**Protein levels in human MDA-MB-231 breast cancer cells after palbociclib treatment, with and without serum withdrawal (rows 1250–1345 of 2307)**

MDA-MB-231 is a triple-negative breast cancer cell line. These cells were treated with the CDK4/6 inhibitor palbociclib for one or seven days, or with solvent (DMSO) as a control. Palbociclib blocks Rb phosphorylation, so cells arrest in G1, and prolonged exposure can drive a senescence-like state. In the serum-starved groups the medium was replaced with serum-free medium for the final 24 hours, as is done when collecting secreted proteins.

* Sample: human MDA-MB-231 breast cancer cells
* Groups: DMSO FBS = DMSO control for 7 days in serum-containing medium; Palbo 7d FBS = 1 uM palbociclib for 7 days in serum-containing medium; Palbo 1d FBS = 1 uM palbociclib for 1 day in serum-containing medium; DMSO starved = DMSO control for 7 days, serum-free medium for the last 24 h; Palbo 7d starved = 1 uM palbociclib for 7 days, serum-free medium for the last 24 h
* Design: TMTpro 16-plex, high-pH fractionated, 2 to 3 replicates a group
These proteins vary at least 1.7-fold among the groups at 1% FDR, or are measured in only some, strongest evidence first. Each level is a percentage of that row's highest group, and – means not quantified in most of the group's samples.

* GGPS1 [O95749] — DMSO FBS = 50, Palbo 7d FBS = 97, Palbo 1d FBS = 56, DMSO starved = 62, Palbo 7d starved = 100
* TSR2 [Q969E8] — DMSO FBS = 100, Palbo 7d FBS = 48, Palbo 1d FBS = 86, DMSO starved = 90, Palbo 7d starved = 53
* ITGB4 [P16144] — DMSO FBS = 51, Palbo 7d FBS = 89, Palbo 1d FBS = 59, DMSO starved = 100, Palbo 7d starved = 91
* NLE1 [Q9NVX2] — DMSO FBS = 100, Palbo 7d FBS = 51, Palbo 1d FBS = 93, DMSO starved = 83, Palbo 7d starved = 52
* ACAD11 [Q709F0] — DMSO FBS = 51, Palbo 7d FBS = 100, Palbo 1d FBS = 57, DMSO starved = 53, Palbo 7d starved = 99
* TK2 [O00142] — DMSO FBS = 50, Palbo 7d FBS = 96, Palbo 1d FBS = 50, DMSO starved = 60, Palbo 7d starved = 100
* GNB1 [P62873] — DMSO FBS = 52, Palbo 7d FBS = 97, Palbo 1d FBS = 52, DMSO starved = 63, Palbo 7d starved = 100
* CTSZ [Q9UBR2] — DMSO FBS = 50, Palbo 7d FBS = 72, Palbo 1d FBS = 61, DMSO starved = 58, Palbo 7d starved = 100
* TVP23C [Q96ET8] — DMSO FBS = 49, Palbo 7d FBS = 100, Palbo 1d FBS = 57, DMSO starved = 54, Palbo 7d starved = 88
* SSU72 [Q9NP77] — DMSO FBS = 100, Palbo 7d FBS = 50, Palbo 1d FBS = 92, DMSO starved = 89, Palbo 7d starved = 56
* DDX56 [Q9NY93] — DMSO FBS = 100, Palbo 7d FBS = 47, Palbo 1d FBS = 89, DMSO starved = 87, Palbo 7d starved = 56
* PFAS [O15067] — DMSO FBS = 98, Palbo 7d FBS = 50, Palbo 1d FBS = 100, DMSO starved = 85, Palbo 7d starved = 52
* TRMT6 [Q9UJA5] — DMSO FBS = 100, Palbo 7d FBS = 52, Palbo 1d FBS = 92, DMSO starved = 90, Palbo 7d starved = 54
* NSMCE1 [Q8WV22] — DMSO FBS = 100, Palbo 7d FBS = 46, Palbo 1d FBS = 85, DMSO starved = 97, Palbo 7d starved = 42
* KIF18B [Q86Y91] — DMSO FBS = 100, Palbo 7d FBS = 44, Palbo 1d FBS = 43, DMSO starved = 83, Palbo 7d starved = 46
* CD274 [Q9NZQ7] — DMSO FBS = 83, Palbo 7d FBS = 100, Palbo 1d FBS = 85, DMSO starved = 45, Palbo 7d starved = 60
* SNRNP200 [O75643] — DMSO FBS = 100, Palbo 7d FBS = 50, Palbo 1d FBS = 88, DMSO starved = 91, Palbo 7d starved = 53
* PDPR [Q8NCN5] — DMSO FBS = 53, Palbo 7d FBS = 95, Palbo 1d FBS = 52, DMSO starved = 58, Palbo 7d starved = 100
* SERPINB6 [P35237] — DMSO FBS = 50, Palbo 7d FBS = 100, Palbo 1d FBS = 54, DMSO starved = 55, Palbo 7d starved = 91
* TYW3 [Q6IPR3] — DMSO FBS = 95, Palbo 7d FBS = 50, Palbo 1d FBS = 100, DMSO starved = 94, Palbo 7d starved = 52
* POLR2A [P24928] — DMSO FBS = 100, Palbo 7d FBS = 52, Palbo 1d FBS = 81, DMSO starved = 95, Palbo 7d starved = 54
* FUCA1 [P04066] — DMSO FBS = 50, Palbo 7d FBS = 69, Palbo 1d FBS = 64, DMSO starved = 66, Palbo 7d starved = 100
* DCPS [Q96C86] — DMSO FBS = 90, Palbo 7d FBS = 51, Palbo 1d FBS = 89, DMSO starved = 100, Palbo 7d starved = 58
* STEAP3 [Q658P3] — DMSO FBS = 50, Palbo 7d FBS = 100, Palbo 1d FBS = 49, DMSO starved = 59, Palbo 7d starved = 83
* CTNNBL1 [Q8WYA6] — DMSO FBS = 100, Palbo 7d FBS = 52, Palbo 1d FBS = 92, DMSO starved = 98, Palbo 7d starved = 54
* SAFB [Q15424] — DMSO FBS = 100, Palbo 7d FBS = 52, Palbo 1d FBS = 94, DMSO starved = 94, Palbo 7d starved = 55
* DSCC1 [Q9BVC3] — DMSO FBS = 100, Palbo 7d FBS = 51, Palbo 1d FBS = 69, DMSO starved = 94, Palbo 7d starved = 50
* RECQL [P46063] — DMSO FBS = 90, Palbo 7d FBS = 52, Palbo 1d FBS = 75, DMSO starved = 100, Palbo 7d starved = 53
* C8orf33 [Q9H7E9] — DMSO FBS = 100, Palbo 7d FBS = 55, Palbo 1d FBS = 97, DMSO starved = 84, Palbo 7d starved = 52
* VKORC1 [Q9BQB6] — DMSO FBS = 54, Palbo 7d FBS = 100, Palbo 1d FBS = 52, DMSO starved = 52, Palbo 7d starved = 98
* RAB2B [Q8WUD1] — DMSO FBS = 52, Palbo 7d FBS = 100, Palbo 1d FBS = 56, DMSO starved = 57, Palbo 7d starved = 97
* DR1 [Q01658] — DMSO FBS = 100, Palbo 7d FBS = 51, Palbo 1d FBS = 93, DMSO starved = 93, Palbo 7d starved = 58
* CACNA2D1 [P54289] — DMSO FBS = 55, Palbo 7d FBS = 100, Palbo 1d FBS = 46, DMSO starved = 48, Palbo 7d starved = 91
* LGALS3 [P17931] — DMSO FBS = 42, Palbo 7d FBS = 81, Palbo 1d FBS = 51, DMSO starved = 49, Palbo 7d starved = 100
* OXSM [Q9NWU1] — DMSO FBS = 48, Palbo 7d FBS = 92, Palbo 1d FBS = 52, DMSO starved = 54, Palbo 7d starved = 100
* SFPQ [P23246] — DMSO FBS = 100, Palbo 7d FBS = 38, Palbo 1d FBS = 91, DMSO starved = 85, Palbo 7d starved = 41
* IL10RB [Q08334] — DMSO FBS = 47, Palbo 7d FBS = 100, Palbo 1d FBS = 56, DMSO starved = 62, Palbo 7d starved = 65
* GBP2 [P32456] — DMSO FBS = 46, Palbo 7d FBS = 78, Palbo 1d FBS = 47, DMSO starved = 71, Palbo 7d starved = 100
* PRPF4 [O43172] — DMSO FBS = 100, Palbo 7d FBS = 50, Palbo 1d FBS = 88, DMSO starved = 88, Palbo 7d starved = 50
* PPP4R2 [Q9NY27] — DMSO FBS = 100, Palbo 7d FBS = 52, Palbo 1d FBS = 92, DMSO starved = 99, Palbo 7d starved = 55
* AGFG2 [O95081] — DMSO FBS = 52, Palbo 7d FBS = 84, Palbo 1d FBS = 53, DMSO starved = 60, Palbo 7d starved = 100
* POLR2I [P36954] — DMSO FBS = 100, Palbo 7d FBS = 50, Palbo 1d FBS = 90, DMSO starved = 91, Palbo 7d starved = 53
* SRSF1 [Q07955] — DMSO FBS = 100, Palbo 7d FBS = 51, Palbo 1d FBS = 88, DMSO starved = 96, Palbo 7d starved = 57
* SLC39A13 [Q96H72] — DMSO FBS = 54, Palbo 7d FBS = 100, Palbo 1d FBS = 57, DMSO starved = 45, Palbo 7d starved = 99
* MORC2 [Q9Y6X9] — DMSO FBS = 100, Palbo 7d FBS = 52, Palbo 1d FBS = 95, DMSO starved = 97, Palbo 7d starved = 59
* ECE1 [P42892] — DMSO FBS = 59, Palbo 7d FBS = 100, Palbo 1d FBS = 52, DMSO starved = 56, Palbo 7d starved = 95
* RFPL4AL1 [F8VTS6] — DMSO FBS = 87, Palbo 7d FBS = 47, Palbo 1d FBS = 86, DMSO starved = 100, Palbo 7d starved = 58
* COIL [P38432] — DMSO FBS = 100, Palbo 7d FBS = 53, Palbo 1d FBS = 92, DMSO starved = 95, Palbo 7d starved = 53
* COX7A2 [P14406] — DMSO FBS = 52, Palbo 7d FBS = 96, Palbo 1d FBS = 51, DMSO starved = 53, Palbo 7d starved = 100
* PIN4 [Q9Y237] — DMSO FBS = 100, Palbo 7d FBS = 52, Palbo 1d FBS = 100, DMSO starved = 99, Palbo 7d starved = 56
* CAPN5 [O15484] — DMSO FBS = 51, Palbo 7d FBS = 100, Palbo 1d FBS = 51, DMSO starved = 59, Palbo 7d starved = 93
* HERC5 [Q9UII4] — DMSO FBS = 84, Palbo 7d FBS = 51, Palbo 1d FBS = 65, DMSO starved = 100, Palbo 7d starved = 58
* ITGB5 [P18084] — DMSO FBS = 53, Palbo 7d FBS = 100, Palbo 1d FBS = 51, DMSO starved = 68, Palbo 7d starved = 89
* TBC1D9B [Q66K14] — DMSO FBS = 52, Palbo 7d FBS = 100, Palbo 1d FBS = 62, DMSO starved = 56, Palbo 7d starved = 99
* COL6A1 [P12109] — DMSO FBS = 62, Palbo 7d FBS = 51, Palbo 1d FBS = 67, DMSO starved = 100, Palbo 7d starved = 55
* GPS2 [Q13227] — DMSO FBS = 100, Palbo 7d FBS = 51, Palbo 1d FBS = 86, DMSO starved = 100, Palbo 7d starved = 53
* FAM193A [P78312] — DMSO FBS = 100, Palbo 7d FBS = 57, Palbo 1d FBS = 86, DMSO starved = 91, Palbo 7d starved = 44
* ZC3H14 [Q6PJT7] — DMSO FBS = 100, Palbo 7d FBS = 52, Palbo 1d FBS = 87, DMSO starved = 90, Palbo 7d starved = 52
* SRSF2 [Q01130] — DMSO FBS = 94, Palbo 7d FBS = 49, Palbo 1d FBS = 80, DMSO starved = 100, Palbo 7d starved = 55
* WDR89 [Q96FK6] — DMSO FBS = 100, Palbo 7d FBS = 56, Palbo 1d FBS = 95, DMSO starved = 93, Palbo 7d starved = 53
* PTPRA [P18433] — DMSO FBS = 50, Palbo 7d FBS = 100, Palbo 1d FBS = 48, DMSO starved = 58, Palbo 7d starved = 92
* GNPDA2 [Q8TDQ7] — DMSO FBS = 53, Palbo 7d FBS = 96, Palbo 1d FBS = 54, DMSO starved = 54, Palbo 7d starved = 100
* ACSL5 [Q9ULC5] — DMSO FBS = 54, Palbo 7d FBS = 100, Palbo 1d FBS = 53, DMSO starved = 56, Palbo 7d starved = 100
* MACROD1 [Q9BQ69] — DMSO FBS = 91, Palbo 7d FBS = 48, Palbo 1d FBS = 100, DMSO starved = 100, Palbo 7d starved = 58
* SMARCAD1 [Q9H4L7] — DMSO FBS = 100, Palbo 7d FBS = 53, Palbo 1d FBS = 89, DMSO starved = 98, Palbo 7d starved = 53
* H2AC20 [Q16777] — DMSO FBS = 100, Palbo 7d FBS = 41, Palbo 1d FBS = 66, DMSO starved = 97, Palbo 7d starved = 42
* CLTB [P09497] — DMSO FBS = 52, Palbo 7d FBS = 90, Palbo 1d FBS = 55, DMSO starved = 53, Palbo 7d starved = 100
* RAB9A [P51151] — DMSO FBS = 51, Palbo 7d FBS = 100, Palbo 1d FBS = 51, DMSO starved = 53, Palbo 7d starved = 92
* MGAT4B [Q9UQ53] — DMSO FBS = 51, Palbo 7d FBS = 98, Palbo 1d FBS = 53, DMSO starved = 58, Palbo 7d starved = 100
* VPS39 [Q96JC1] — DMSO FBS = 51, Palbo 7d FBS = 92, Palbo 1d FBS = 58, DMSO starved = 59, Palbo 7d starved = 100
* MEPCE [Q7L2J0] — DMSO FBS = 98, Palbo 7d FBS = 52, Palbo 1d FBS = 82, DMSO starved = 100, Palbo 7d starved = 55
* ICAM5 [Q9UMF0] — DMSO FBS = 47, Palbo 7d FBS = 100, Palbo 1d FBS = 46, DMSO starved = 48, Palbo 7d starved = 100
* GALNT1 [Q10472] — DMSO FBS = 51, Palbo 7d FBS = 100, Palbo 1d FBS = 56, DMSO starved = 54, Palbo 7d starved = 86
* ZMYM1 [Q5SVZ6] — DMSO FBS = 100, Palbo 7d FBS = 55, Palbo 1d FBS = 82, DMSO starved = 86, Palbo 7d starved = 52
* FKBP7 [Q9Y680] — DMSO FBS = 48, Palbo 7d FBS = 95, Palbo 1d FBS = 55, DMSO starved = 57, Palbo 7d starved = 100
* AAR2 [Q9Y312] — DMSO FBS = 100, Palbo 7d FBS = 53, Palbo 1d FBS = 97, DMSO starved = 87, Palbo 7d starved = 53
* SF1 [Q15637] — DMSO FBS = 100, Palbo 7d FBS = 46, Palbo 1d FBS = 93, DMSO starved = 85, Palbo 7d starved = 53
* ASH2L [Q9UBL3] — DMSO FBS = 96, Palbo 7d FBS = 52, Palbo 1d FBS = 82, DMSO starved = 100, Palbo 7d starved = 56
* CDC123 [O75794] — DMSO FBS = 100, Palbo 7d FBS = 52, Palbo 1d FBS = 90, DMSO starved = 76, Palbo 7d starved = 52
* ZNF813 [Q6ZN06] — DMSO FBS = 100, Palbo 7d FBS = 52, Palbo 1d FBS = 88, DMSO starved = 74, Palbo 7d starved = 46
* BCKDHA [P12694] — DMSO FBS = 52, Palbo 7d FBS = 93, Palbo 1d FBS = 58, DMSO starved = 64, Palbo 7d starved = 100
* TBC1D10A [Q9BXI6] — DMSO FBS = 50, Palbo 7d FBS = 99, Palbo 1d FBS = 55, DMSO starved = 59, Palbo 7d starved = 100
* UBR5 [O95071] — DMSO FBS = 100, Palbo 7d FBS = 58, Palbo 1d FBS = 93, DMSO starved = 94, Palbo 7d starved = 53
* TOR1B [O14657] — DMSO FBS = 54, Palbo 7d FBS = 100, Palbo 1d FBS = 54, DMSO starved = 53, Palbo 7d starved = 94
* EPB41L1 [Q9H4G0] — DMSO FBS = 52, Palbo 7d FBS = 100, Palbo 1d FBS = 45, DMSO starved = 62, Palbo 7d starved = 99
* CBX5 [P45973] — DMSO FBS = 96, Palbo 7d FBS = 51, Palbo 1d FBS = 74, DMSO starved = 100, Palbo 7d starved = 56
* RNF14 [Q9UBS8] — DMSO FBS = 52, Palbo 7d FBS = 97, Palbo 1d FBS = 62, DMSO starved = 59, Palbo 7d starved = 100
* ANAPC7 [Q9UJX3] — DMSO FBS = 100, Palbo 7d FBS = 53, Palbo 1d FBS = 84, DMSO starved = 92, Palbo 7d starved = 53
* ARMCX3 [Q9UH62] — DMSO FBS = 53, Palbo 7d FBS = 98, Palbo 1d FBS = 59, DMSO starved = 56, Palbo 7d starved = 100
* ADAM17 [P78536] — DMSO FBS = 52, Palbo 7d FBS = 100, Palbo 1d FBS = 57, DMSO starved = 54, Palbo 7d starved = 83
* SRBD1 [Q8N5C6] — DMSO FBS = 100, Palbo 7d FBS = 53, Palbo 1d FBS = 96, DMSO starved = 100, Palbo 7d starved = 60
* COL12A1 [Q99715] — DMSO FBS = 55, Palbo 7d FBS = 100, Palbo 1d FBS = 65, DMSO starved = 51, Palbo 7d starved = 89
* NSRP1 [Q9H0G5] — DMSO FBS = 100, Palbo 7d FBS = 53, Palbo 1d FBS = 92, DMSO starved = 94, Palbo 7d starved = 53
* ARL8B [Q9NVJ2] — DMSO FBS = 56, Palbo 7d FBS = 100, Palbo 1d FBS = 53, DMSO starved = 51, Palbo 7d starved = 98
* KIAA0319L [Q8IZA0] — DMSO FBS = 53, Palbo 7d FBS = 100, Palbo 1d FBS = 58, DMSO starved = 57, Palbo 7d starved = 96
* ALYREF [Q86V81] — DMSO FBS = 100, Palbo 7d FBS = 44, Palbo 1d FBS = 86, DMSO starved = 95, Palbo 7d starved = 47